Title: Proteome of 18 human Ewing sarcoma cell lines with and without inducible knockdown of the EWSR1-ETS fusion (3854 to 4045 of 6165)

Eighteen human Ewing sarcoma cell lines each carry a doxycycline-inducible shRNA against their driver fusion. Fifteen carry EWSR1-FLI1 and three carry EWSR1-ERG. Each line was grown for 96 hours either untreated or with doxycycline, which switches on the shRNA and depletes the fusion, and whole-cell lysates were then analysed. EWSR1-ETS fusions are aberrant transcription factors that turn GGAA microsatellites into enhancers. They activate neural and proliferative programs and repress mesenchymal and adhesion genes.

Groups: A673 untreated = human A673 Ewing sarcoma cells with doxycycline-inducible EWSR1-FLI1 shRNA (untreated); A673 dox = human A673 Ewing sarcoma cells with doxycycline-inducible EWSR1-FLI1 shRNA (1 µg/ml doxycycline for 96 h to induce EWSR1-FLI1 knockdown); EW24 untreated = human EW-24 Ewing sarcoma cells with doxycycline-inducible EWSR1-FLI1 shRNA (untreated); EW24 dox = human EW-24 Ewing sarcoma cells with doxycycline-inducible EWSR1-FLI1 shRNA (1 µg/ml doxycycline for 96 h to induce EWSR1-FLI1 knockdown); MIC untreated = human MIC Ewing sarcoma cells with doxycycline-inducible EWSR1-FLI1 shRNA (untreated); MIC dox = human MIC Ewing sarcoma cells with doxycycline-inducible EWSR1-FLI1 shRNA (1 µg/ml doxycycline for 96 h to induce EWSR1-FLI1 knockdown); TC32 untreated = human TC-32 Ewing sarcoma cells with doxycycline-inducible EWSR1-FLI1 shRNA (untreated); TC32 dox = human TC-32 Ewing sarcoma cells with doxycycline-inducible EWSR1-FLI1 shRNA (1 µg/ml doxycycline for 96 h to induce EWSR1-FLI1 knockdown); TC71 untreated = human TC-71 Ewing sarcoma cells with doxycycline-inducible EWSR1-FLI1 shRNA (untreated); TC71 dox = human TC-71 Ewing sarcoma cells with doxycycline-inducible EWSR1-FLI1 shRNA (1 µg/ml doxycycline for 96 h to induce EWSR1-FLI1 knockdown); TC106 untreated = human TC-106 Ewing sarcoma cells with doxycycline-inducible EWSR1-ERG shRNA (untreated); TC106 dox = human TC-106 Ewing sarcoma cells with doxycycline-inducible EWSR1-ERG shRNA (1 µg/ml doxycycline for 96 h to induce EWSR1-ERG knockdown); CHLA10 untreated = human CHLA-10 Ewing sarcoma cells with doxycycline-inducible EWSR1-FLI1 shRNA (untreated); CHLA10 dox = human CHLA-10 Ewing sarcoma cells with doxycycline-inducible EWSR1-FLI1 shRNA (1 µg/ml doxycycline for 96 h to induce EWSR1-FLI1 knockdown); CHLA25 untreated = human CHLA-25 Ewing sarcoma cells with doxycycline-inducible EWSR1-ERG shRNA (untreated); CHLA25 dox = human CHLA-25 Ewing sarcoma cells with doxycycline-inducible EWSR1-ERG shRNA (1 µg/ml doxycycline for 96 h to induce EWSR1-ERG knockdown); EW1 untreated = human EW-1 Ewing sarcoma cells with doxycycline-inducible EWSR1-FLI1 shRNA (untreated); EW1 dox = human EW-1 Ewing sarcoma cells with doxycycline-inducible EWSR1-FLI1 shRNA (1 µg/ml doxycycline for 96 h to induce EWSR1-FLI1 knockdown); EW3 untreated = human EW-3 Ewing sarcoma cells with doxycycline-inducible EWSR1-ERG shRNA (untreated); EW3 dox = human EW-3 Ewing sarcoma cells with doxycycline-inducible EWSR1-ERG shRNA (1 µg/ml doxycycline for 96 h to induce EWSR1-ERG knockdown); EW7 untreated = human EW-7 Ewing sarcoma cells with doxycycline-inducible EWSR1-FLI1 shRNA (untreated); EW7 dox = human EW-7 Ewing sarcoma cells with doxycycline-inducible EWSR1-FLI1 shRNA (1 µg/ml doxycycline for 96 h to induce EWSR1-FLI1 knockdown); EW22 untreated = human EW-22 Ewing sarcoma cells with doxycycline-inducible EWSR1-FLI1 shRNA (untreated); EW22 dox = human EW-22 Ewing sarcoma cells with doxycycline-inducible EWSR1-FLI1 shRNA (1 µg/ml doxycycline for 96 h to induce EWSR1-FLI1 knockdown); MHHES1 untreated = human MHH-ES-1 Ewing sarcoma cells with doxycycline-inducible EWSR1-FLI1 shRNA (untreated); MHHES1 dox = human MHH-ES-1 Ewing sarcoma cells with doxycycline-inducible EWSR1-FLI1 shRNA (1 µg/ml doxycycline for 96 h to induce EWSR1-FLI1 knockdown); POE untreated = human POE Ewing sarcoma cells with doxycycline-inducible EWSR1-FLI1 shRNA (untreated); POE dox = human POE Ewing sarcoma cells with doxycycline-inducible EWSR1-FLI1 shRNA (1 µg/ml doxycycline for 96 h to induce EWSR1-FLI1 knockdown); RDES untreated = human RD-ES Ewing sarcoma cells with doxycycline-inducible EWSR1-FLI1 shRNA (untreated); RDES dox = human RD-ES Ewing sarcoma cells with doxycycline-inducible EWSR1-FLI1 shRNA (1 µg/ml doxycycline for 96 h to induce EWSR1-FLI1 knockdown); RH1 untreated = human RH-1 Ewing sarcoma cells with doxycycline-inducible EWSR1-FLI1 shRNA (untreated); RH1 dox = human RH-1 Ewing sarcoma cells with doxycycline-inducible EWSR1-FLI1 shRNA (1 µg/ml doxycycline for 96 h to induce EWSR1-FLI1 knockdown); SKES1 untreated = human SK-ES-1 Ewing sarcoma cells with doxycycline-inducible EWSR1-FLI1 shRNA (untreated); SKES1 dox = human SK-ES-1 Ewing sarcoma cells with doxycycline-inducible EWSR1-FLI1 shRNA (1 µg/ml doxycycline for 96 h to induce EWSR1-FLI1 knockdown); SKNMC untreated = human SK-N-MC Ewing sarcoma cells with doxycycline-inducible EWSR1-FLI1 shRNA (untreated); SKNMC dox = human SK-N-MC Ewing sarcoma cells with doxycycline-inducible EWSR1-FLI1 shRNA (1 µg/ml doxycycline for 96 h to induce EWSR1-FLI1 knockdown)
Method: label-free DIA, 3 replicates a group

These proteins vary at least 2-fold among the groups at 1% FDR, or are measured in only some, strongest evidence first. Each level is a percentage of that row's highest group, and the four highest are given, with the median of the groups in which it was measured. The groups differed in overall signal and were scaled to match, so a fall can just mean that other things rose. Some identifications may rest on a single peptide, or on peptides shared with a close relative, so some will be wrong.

Gene	Levels
EYA3	EW22 untreated (100), CHLA10 untreated (96), SKNMC dox (95), SKNMC untreated (95), median of 36 (68)
ADH5	RDES dox (100), RDES untreated (93), EW3 dox (89), TC106 dox (83), median of 36 (65)
DMD	A673 dox (100), TC32 dox (91), CHLA25 untreated (90), EW22 untreated (88), median of 36 (60)
UXT	MHHES1 untreated (100), CHLA10 untreated (99), RH1 untreated (98), RH1 dox (94), median of 28 (71)
TTC17	A673 dox (100), A673 untreated (85), RDES untreated (5), RDES dox (3)
HSPA9	TC106 dox (100), TC106 untreated (93), MHHES1 dox (60), RH1 untreated (59), median of 36 (44)
INAFM2	EW22 dox (100), EW22 untreated (49), SKNMC untreated (30), SKNMC dox (29), median of 8 (23)
DDX27	RH1 untreated (100), EW1 dox (99), EW1 untreated (97), EW7 untreated (90), median of 36 (58)
GTF3C4	EW3 dox (100), RDES untreated (98), CHLA10 untreated (94), RH1 untreated (85), median of 36 (36)
TUBB2A	EW3 dox (100), EW22 untreated (98), EW22 dox (90), CHLA25 untreated (63), median of 36 (45)
CHCHD6	EW3 dox (100), EW3 untreated (82), MIC untreated (64), MIC dox (50), median of 14 (34)
COPA	A673 dox (100), RDES dox (84), MHHES1 dox (80), POE dox (77), median of 36 (54)
STK11IP	TC32 dox (100), TC71 dox (75), TC32 untreated (70), RDES dox (60), median of 20 (41)
DAZAP1	CHLA10 untreated (100), CHLA10 dox (91), TC32 dox (81), CHLA25 untreated (76), median of 36 (53)
SETD1A	EW22 untreated (100), RH1 untreated (97), RH1 dox (90), EW22 dox (76), median of 26 (33)
BRAP	SKNMC dox (100), SKNMC untreated (99), POE untreated (97), POE dox (92), median of 26 (53)
SMNDC1	MHHES1 untreated (100), RH1 dox (92), EW7 untreated (88), RH1 untreated (86), median of 36 (67)
GGA1	CHLA25 untreated (100), CHLA25 dox (98), MIC dox (80), MIC untreated (70), median of 36 (32)
DNAJB6	RDES untreated (100), EW24 dox (96), EW24 untreated (94), EW7 untreated (86), median of 30 (59)
AIMP2	EW1 untreated (100), EW1 dox (98), CHLA25 untreated (90), CHLA25 dox (90), median of 36 (61)
H1-1	CHLA10 dox (100), RH1 untreated (100), RH1 dox (81), CHLA10 untreated (81), median of 10 (14)
SEC24A	A673 dox (100), A673 untreated (95), POE untreated (85), TC106 untreated (82), median of 34 (58)
RRP12	EW1 untreated (100), EW1 dox (100), TC71 untreated (87), RH1 untreated (78), median of 36 (54)
AK2	EW7 dox (100), CHLA25 dox (89), SKNMC dox (88), CHLA25 untreated (81), median of 36 (51)
HUWE1	MIC dox (100), RH1 untreated (96), RH1 dox (96), TC71 dox (94), median of 36 (75)
IDH3A	SKNMC untreated (100), SKNMC dox (99), TC106 untreated (85), EW22 dox (85), median of 36 (54)
NELFA	TC71 untreated (100), TC71 dox (100), RH1 untreated (96), RH1 dox (96), median of 36 (68)
ATP2B4	EW22 dox (100), CHLA10 dox (86), CHLA10 untreated (84), EW22 untreated (79), median of 30 (52)
GPN1	RDES dox (100), RDES untreated (100), POE untreated (96), A673 dox (93), median of 36 (63)
MRPS33	CHLA10 dox (100), CHLA10 untreated (88), SKES1 dox (56), EW22 dox (54), median of 22 (32)
GEMIN2	EW1 dox (100), EW1 untreated (97), TC71 untreated (90), TC71 dox (79), median of 16 (45)
USP4	TC106 dox (100), TC106 untreated (93), EW7 dox (74), EW7 untreated (69), median of 36 (36)
DHRS4	TC32 dox (100), A673 untreated (98), TC32 untreated (96), TC71 dox (92), median of 24 (45)
ATG3	EW3 dox (100), EW3 untreated (100), MIC dox (99), MIC untreated (97), median of 36 (64)
ALKAL2	EW7 dox (100), EW7 untreated (86), TC106 dox (85), EW3 dox (76), median of 28 (51)
NKAP	EW22 dox (100), CHLA10 dox (96), EW22 untreated (93), CHLA10 untreated (89), median of 32 (48)
UBAC1	CHLA25 dox (100), CHLA25 untreated (97), EW1 untreated (95), EW1 dox (93), median of 32 (52)
ABCC9	EW1 dox (100), A673 dox (95), TC32 dox (91), EW1 untreated (90), median of 34 (62)
ZRANB2	SKNMC dox (100), EW22 dox (100), CHLA10 dox (98), SKNMC untreated (97), median of 36 (60)
TAOK2	RH1 dox (100), POE untreated (100), RDES dox (90), RH1 untreated (88), median of 20 (44)
OSBPL1A	EW22 dox (100), EW22 untreated (89), EW3 dox (51), EW3 untreated (44), median of 6 (44)
DDRGK1	EW22 dox (100), MHHES1 dox (97), SKNMC dox (97), EW22 untreated (95), median of 36 (69)
UTP23	TC71 untreated (100), TC71 dox (82), EW1 untreated (76), EW1 dox (75), median of 16 (37)
ACTR6	RH1 untreated (100), RH1 dox (90), SKES1 dox (34), TC71 dox (30), median of 12 (21)
NEPRO	EW3 dox (100), EW3 untreated (99), TC71 untreated (94), SKES1 untreated (92), median of 14 (65)
NHEJ1	SKNMC dox (100), CHLA10 untreated (93), CHLA10 dox (90), MHHES1 dox (81), median of 28 (42)
CLINT1	POE untreated (100), SKNMC untreated (96), MHHES1 untreated (83), SKNMC dox (81), median of 36 (59)
PTMA	MIC dox (100), MIC untreated (92), TC71 untreated (90), MHHES1 untreated (82), median of 36 (45)
GIGYF2	A673 dox (100), MHHES1 dox (86), A673 untreated (85), MHHES1 untreated (83), median of 36 (59)
MAPK3	CHLA25 dox (100), CHLA25 untreated (91), EW7 dox (85), A673 dox (71), median of 36 (50)
KLHL7	MHHES1 untreated (100), RH1 dox (95), CHLA25 dox (95), CHLA25 untreated (91), median of 34 (59)
PPP1R7	TC106 dox (100), CHLA10 dox (92), SKNMC dox (90), CHLA10 untreated (86), median of 36 (55)
NUDC	RDES dox (100), RDES untreated (99), RH1 untreated (92), TC106 dox (90), median of 36 (62)
MRPS7	TC71 dox (100), TC71 untreated (99), TC32 untreated (83), TC32 dox (78), median of 36 (58)
RPL32	TC32 untreated (100), TC71 untreated (98), RDES untreated (92), TC32 dox (91), median of 36 (63)
NOL6	TC71 untreated (100), TC71 dox (100), RDES dox (83), EW1 dox (80), median of 36 (60)
DHX30	TC71 untreated (100), TC71 dox (83), EW3 dox (83), TC32 dox (82), median of 36 (60)
CYFIP1	POE dox (100), POE untreated (93), RDES untreated (83), A673 dox (82), median of 36 (55)
CALM1	TC106 dox (100), TC106 untreated (94), MIC untreated (82), MIC dox (82), median of 36 (54)
PRKCSH	A673 dox (100), A673 untreated (72), EW22 dox (67), POE untreated (67), median of 36 (49)
LYPLA1	TC71 dox (100), SKES1 dox (92), EW7 dox (88), SKNMC dox (84), median of 36 (58)
WDR18	POE dox (100), POE untreated (96), EW22 dox (94), EW3 dox (92), median of 36 (60)
NDC1	TC71 untreated (100), MIC untreated (97), POE untreated (87), MIC dox (85), median of 36 (49)
QRSL1	TC106 dox (100), EW1 dox (99), TC106 untreated (94), EW1 untreated (85), median of 26 (52)
MCRS1	A673 dox (100), RDES dox (83), EW24 dox (81), POE untreated (80), median of 36 (56)
DLGAP4	A673 dox (100), CHLA10 dox (96), EW22 dox (84), SKES1 dox (82), median of 36 (60)
ELF2	EW7 untreated (100), EW7 dox (90), TC71 dox (20), TC71 untreated (19), median of 8 (11)
EXOSC2	EW7 untreated (100), EW7 dox (87), TC71 untreated (87), TC32 dox (81), median of 36 (53)
OSBPL9	A673 untreated (100), RDES untreated (100), TC32 untreated (99), A673 dox (98), median of 36 (70)
AHSA1	TC106 dox (100), RDES untreated (92), TC106 untreated (82), RDES dox (78), median of 36 (58)
MRPL20	TC106 untreated (100), EW22 dox (94), EW1 dox (86), POE untreated (82), median of 36 (71)
LPGAT1	TC32 dox (100), TC32 untreated (77), EW22 dox (53), EW22 untreated (47), median of 16 (30)
RPL37A	TC32 untreated (100), TC71 untreated (97), TC32 dox (95), RH1 untreated (84), median of 36 (63)
ATP5F1C	EW7 dox (100), TC71 dox (86), TC71 untreated (84), TC106 dox (83), median of 36 (63)
HSPA1L	RDES dox (100), RDES untreated (72), TC32 untreated (35), SKNMC dox (32), median of 10 (31)
PLEK	TC106 dox (100), TC106 untreated (63), CHLA10 dox (50), CHLA25 dox (47), median of 8 (46)
ATP1B3	CHLA25 dox (100), EW7 dox (96), RDES untreated (90), TC106 dox (89), median of 36 (56)
PDK4	CHLA25 untreated (100), EW22 dox (98), EW22 untreated (79), CHLA25 dox (79), median of 28 (36)
EIF6	RDES dox (100), CHLA25 untreated (95), TC106 dox (91), RDES untreated (85), median of 36 (63)
PCBD2	EW22 dox (100), EW22 untreated (98), CHLA25 untreated (95), TC106 dox (84), median of 36 (62)
ENOPH1	EW7 untreated (100), EW7 dox (92), EW3 dox (90), EW3 untreated (87), median of 36 (60)
HLA-F	MHHES1 dox (100), MHHES1 untreated (53), CHLA25 untreated (45), CHLA25 dox (45), median of 8 (16)
TLN1	RDES dox (100), RDES untreated (91), A673 dox (73), CHLA10 untreated (62), median of 36 (44)
TPM4	A673 dox (100), POE dox (91), CHLA10 dox (87), TC106 dox (78), median of 36 (48)
SEPTIN9	EW24 dox (100), POE dox (99), SKES1 dox (88), EW24 untreated (86), median of 36 (59)
SNRPB	EW22 untreated (100), EW22 dox (99), CHLA10 untreated (80), MHHES1 untreated (77), median of 36 (55)
PDHX	MIC untreated (100), MHHES1 untreated (93), A673 dox (89), A673 untreated (85), median of 36 (35)
FARP1	EW7 dox (100), A673 dox (85), TC71 untreated (82), SKNMC dox (80), median of 32 (47)
PIK3C2A	EW22 dox (100), CHLA25 dox (96), EW7 dox (90), EW22 untreated (89), median of 36 (66)
ETF1	TC106 untreated (100), TC106 dox (98), SKNMC untreated (80), POE untreated (72), median of 36 (57)
SYF2	TC106 dox (100), TC106 untreated (85), RDES dox (77), RDES untreated (73), median of 28 (63)
PPP6R1	EW24 dox (100), TC106 dox (95), EW24 untreated (82), TC106 untreated (79), median of 36 (54)
NAA15	POE untreated (100), EW7 untreated (96), RDES untreated (93), TC106 untreated (91), median of 36 (75)
G3BP2	TC32 untreated (100), EW7 untreated (92), POE untreated (87), EW1 untreated (86), median of 36 (61)
SH3BGRL3	A673 dox (100), TC106 dox (93), MHHES1 dox (81), RDES dox (61), median of 26 (24)
ALDH16A1	RDES dox (100), A673 dox (96), TC32 dox (86), TC32 untreated (77), median of 36 (45)
TOE1	EW22 untreated (100), MHHES1 untreated (98), TC71 untreated (92), SKES1 untreated (79), median of 36 (50)
EDC4	EW22 untreated (100), EW22 dox (97), CHLA25 dox (94), CHLA25 untreated (94), median of 36 (60)
DENND2A	EW22 dox (100), EW7 dox (85), EW22 untreated (85), EW3 dox (79), median of 30 (51)
DHPS	EW3 untreated (100), CHLA10 untreated (90), TC32 dox (81), EW3 dox (80), median of 36 (63)
PRPS1	SKNMC untreated (100), SKNMC dox (92), EW22 untreated (78), CHLA10 untreated (74), median of 36 (48)
BCL9	CHLA10 dox (100), CHLA10 untreated (45), SKES1 dox (8), SKES1 untreated (4)
PCCA	TC71 dox (100), SKNMC dox (98), TC71 untreated (67), EW1 dox (64), median of 32 (37)
TFIP11	MIC untreated (100), MIC dox (95), RH1 untreated (70), POE dox (70), median of 34 (46)
ATP6V1H	CHLA10 dox (100), CHLA10 untreated (98), EW3 dox (94), MIC dox (89), median of 36 (56)
SEC63	SKNMC untreated (100), SKNMC dox (88), RDES dox (84), A673 dox (83), median of 36 (62)
PLEKHO1	EW3 untreated (100), EW3 dox (93), EW24 dox (3), EW24 untreated (2)
GAMT	EW3 dox (100), EW3 untreated (96), TC32 untreated (83), EW7 dox (81), median of 20 (58)
PRDX6	RDES dox (100), EW7 dox (86), EW7 untreated (85), RDES untreated (81), median of 36 (65)
CARS2	EW22 untreated (100), EW22 dox (96), TC32 untreated (89), EW1 untreated (88), median of 36 (54)
PAPOLA	CHLA10 dox (100), EW22 dox (94), EW3 dox (88), CHLA10 untreated (81), median of 36 (59)
HSPA4	SKES1 dox (100), SKNMC untreated (94), SKES1 untreated (85), EW24 dox (85), median of 36 (65)
MAT2B	TC106 dox (100), EW3 untreated (92), TC106 untreated (90), SKNMC untreated (85), median of 36 (62)
CNBP	TC71 dox (100), CHLA25 untreated (78), TC106 dox (76), TC32 untreated (73), median of 36 (49)
WDR77	TC106 untreated (100), TC106 dox (98), TC71 untreated (91), EW3 untreated (85), median of 36 (67)
GTF2I	CHLA10 dox (100), CHLA10 untreated (98), SKNMC dox (81), RH1 untreated (76), median of 36 (45)
PPP2R5D	A673 dox (100), CHLA10 dox (97), POE untreated (94), POE dox (94), median of 36 (67)
RPL35A	TC71 untreated (100), TC32 untreated (98), RDES untreated (93), EW22 untreated (92), median of 36 (66)
NAA50	POE untreated (100), RDES untreated (99), A673 untreated (96), EW7 untreated (94), median of 36 (73)
SCFD1	EW1 dox (100), SKNMC dox (98), SKNMC untreated (97), EW3 dox (91), median of 36 (64)
SLC39A7	POE untreated (100), CHLA25 untreated (99), A673 dox (93), TC71 dox (89), median of 36 (56)
WDR76	TC106 untreated (100), TC106 dox (98), TC71 untreated (72), TC71 dox (59), median of 14 (45)
NACA4P	POE untreated (100), RH1 dox (100), RH1 untreated (98), RDES untreated (80), median of 26 (35)
HYPK	RDES dox (100), RDES untreated (89), POE dox (88), MHHES1 untreated (80), median of 34 (60)
TGFB2	MHHES1 untreated (100), MHHES1 dox (13), EW22 dox (9), EW22 untreated (5)
API5	RDES dox (100), RDES untreated (86), A673 untreated (78), A673 dox (74), median of 36 (51)
MRPL35	TC32 untreated (100), TC71 dox (97), TC32 dox (95), TC71 untreated (85), median of 32 (58)
ACSL4	CHLA25 untreated (100), RDES dox (76), CHLA25 dox (72), RDES untreated (71), median of 36 (40)
MED25	SKES1 dox (100), EW1 dox (93), SKES1 untreated (84), EW1 untreated (72), median of 6 (72)
PTPN23	TC71 dox (100), MIC dox (96), EW7 dox (91), TC106 dox (90), median of 36 (66)
PPA2	EW3 dox (100), EW7 dox (93), EW3 untreated (90), SKES1 dox (77), median of 36 (55)
HBS1L	EW22 untreated (100), RH1 dox (98), MIC dox (97), SKNMC dox (96), median of 36 (63)
HCCS	RDES untreated (100), EW22 dox (91), CHLA10 dox (86), EW22 untreated (84), median of 36 (54)
ORMDL1	TC106 untreated (100), TC106 dox (86), EW1 untreated (68), EW1 dox (50), median of 28 (20)
IDH3B	TC71 untreated (100), EW1 dox (99), EW1 untreated (97), SKNMC untreated (95), median of 36 (68)
CDK11B	SKNMC untreated (100), SKNMC dox (94), EW24 untreated (88), CHLA25 untreated (85), median of 36 (54)
SLC30A1	TC32 untreated (100), TC32 dox (82), A673 dox (78), A673 untreated (73), median of 24 (49)
COPB2	A673 dox (100), MHHES1 dox (78), A673 untreated (78), POE untreated (78), median of 36 (53)
PHB2	EW7 dox (100), SKES1 dox (95), SKES1 untreated (91), EW7 untreated (87), median of 36 (53)
CDK5RAP2	POE untreated (100), POE dox (87), A673 dox (43), A673 untreated (41), median of 6 (41)
GCN1	POE dox (100), POE untreated (97), EW24 untreated (91), EW24 dox (88), median of 36 (55)
YWHAZ	TC71 dox (100), CHLA10 untreated (88), CHLA10 dox (87), EW7 dox (87), median of 36 (59)
KLHDC4	SKNMC dox (100), SKNMC untreated (94), RH1 dox (88), RH1 untreated (87), median of 16 (55)
PGD	CHLA25 dox (100), TC106 dox (92), SKES1 dox (88), CHLA25 untreated (85), median of 36 (64)
RHOA	MIC dox (100), TC106 dox (100), MIC untreated (94), TC106 untreated (83), median of 36 (49)
GMPS	EW1 dox (100), SKNMC untreated (99), RH1 untreated (95), EW1 untreated (94), median of 36 (66)
GDPD5	TC106 dox (100), TC106 untreated (91), CHLA25 untreated (68), SKES1 untreated (63), median of 30 (40)
MFF	EW1 dox (100), MHHES1 untreated (89), MHHES1 dox (81), RH1 untreated (73), median of 36 (47)
RPL31	TC32 untreated (100), RH1 untreated (99), TC71 untreated (99), RH1 dox (95), median of 36 (65)
MRPL23	EW1 dox (100), RH1 untreated (100), RH1 dox (96), EW1 untreated (92), median of 36 (80)
RSRC1	TC71 untreated (100), RH1 untreated (85), RH1 dox (85), TC71 dox (85), median of 20 (41)
VCP	A673 untreated (100), A673 dox (96), RDES dox (80), RDES untreated (76), median of 36 (51)
CHCHD3	RDES dox (100), RH1 untreated (97), EW1 dox (94), EW22 dox (93), median of 36 (76)
CRYAB	A673 dox (100), EW22 dox (60), TC32 dox (56), MHHES1 dox (47), median of 8 (16)
ERI1	RDES dox (100), CHLA25 dox (97), TC32 untreated (84), RDES untreated (78), median of 34 (54)
RFX1	CHLA10 dox (100), CHLA10 untreated (81), EW3 dox (80), EW3 untreated (79), median of 36 (56)
UXS1	RH1 dox (100), RDES dox (95), RH1 untreated (93), RDES untreated (70), median of 14 (37)
MARS1	TC106 dox (100), SKNMC untreated (86), TC106 untreated (81), EW7 untreated (79), median of 36 (58)
ATG4B	RDES dox (100), POE untreated (98), EW1 dox (94), RDES untreated (89), median of 36 (57)
SNAPIN	CHLA25 untreated (100), TC32 untreated (90), CHLA10 untreated (81), TC32 dox (81), median of 36 (54)
BTF3L4	CHLA10 untreated (100), EW22 dox (91), CHLA10 dox (90), EW22 untreated (88), median of 36 (50)
NPM1	TC106 untreated (100), TC106 dox (100), SKNMC dox (96), EW1 dox (95), median of 36 (65)
SDR39U1	EW3 dox (100), EW7 dox (83), EW3 untreated (79), EW22 untreated (48), median of 10 (38)
SEC11A	TC106 untreated (100), TC106 dox (97), EW1 dox (96), RDES dox (91), median of 36 (62)
DHX29	TC106 dox (100), TC106 untreated (89), TC32 untreated (74), EW3 untreated (63), median of 36 (45)
MRPL18	EW1 dox (100), MHHES1 untreated (97), TC32 dox (96), POE dox (94), median of 36 (76)
RTF1	TC106 dox (100), POE dox (96), EW24 dox (91), POE untreated (84), median of 36 (54)
RAP2B	RDES dox (100), A673 dox (92), EW7 dox (92), RDES untreated (80), median of 32 (61)
UROD	CHLA25 dox (100), EW22 dox (100), EW1 dox (95), EW1 untreated (94), median of 36 (67)
EIF2B4	EW1 dox (100), TC71 untreated (98), EW1 untreated (92), SKNMC untreated (80), median of 36 (61)
GNG10	CHLA25 dox (100), CHLA25 untreated (97), TC32 dox (88), TC32 untreated (82), median of 10 (9)
PSMG2	RDES untreated (100), SKNMC dox (91), SKNMC untreated (91), CHLA25 untreated (87), median of 36 (57)
TUBB	EW7 dox (100), EW3 untreated (88), CHLA10 untreated (88), EW7 untreated (87), median of 36 (62)
IMMT	SKES1 dox (100), RH1 dox (97), CHLA10 dox (97), RH1 untreated (88), median of 36 (53)
LAMA2	CHLA25 dox (100), TC32 dox (92), RDES untreated (91), EW7 dox (89), median of 28 (52)
SRP14	SKES1 dox (100), MHHES1 untreated (92), SKES1 untreated (92), TC71 untreated (80), median of 36 (64)
XPOT	SKNMC untreated (100), MHHES1 dox (94), POE untreated (92), TC106 dox (91), median of 36 (63)
PNN	EW1 untreated (100), RH1 untreated (99), RH1 dox (93), MIC untreated (90), median of 36 (65)
ROR2	EW22 untreated (100), EW1 dox (98), EW22 dox (93), EW1 untreated (92), median of 34 (53)
RPL23A	TC32 untreated (100), TC71 untreated (96), RH1 dox (87), RH1 untreated (87), median of 36 (67)
KIDINS220	EW3 dox (100), TC32 untreated (92), TC32 dox (90), EW3 untreated (85), median of 14 (59)
RTRAF	RDES dox (100), EW3 dox (92), EW1 dox (88), RDES untreated (84), median of 36 (63)
ZNF197	RDES dox (100), MHHES1 dox (62), TC32 untreated (56), SKNMC untreated (53), median of 30 (38)
FKBP1A	EW3 dox (100), RDES untreated (100), RDES dox (87), MHHES1 untreated (78), median of 36 (50)
SLC25A3	POE dox (100), SKES1 dox (96), RDES dox (83), A673 untreated (81), median of 36 (62)
UACA	MHHES1 dox (100), TC71 untreated (90), RDES dox (84), CHLA25 dox (82), median of 36 (73)
CS	EW7 dox (100), EW7 untreated (90), POE untreated (85), POE dox (84), median of 36 (55)
GIPC2	CHLA10 dox (100), CHLA10 untreated (92), TC32 dox (44), RH1 untreated (42), median of 34 (30)
BST1	TC32 dox (100), TC32 untreated (54), A673 dox (17), A673 untreated (5)
FARSB	TC71 untreated (100), CHLA10 untreated (99), A673 untreated (92), MHHES1 dox (89), median of 36 (62)
NFKBIB	RDES dox (100), RDES untreated (99), SKNMC untreated (81), A673 dox (77), median of 36 (52)
UCHL5	TC71 untreated (100), MHHES1 untreated (91), EW24 untreated (91), EW3 untreated (91), median of 36 (61)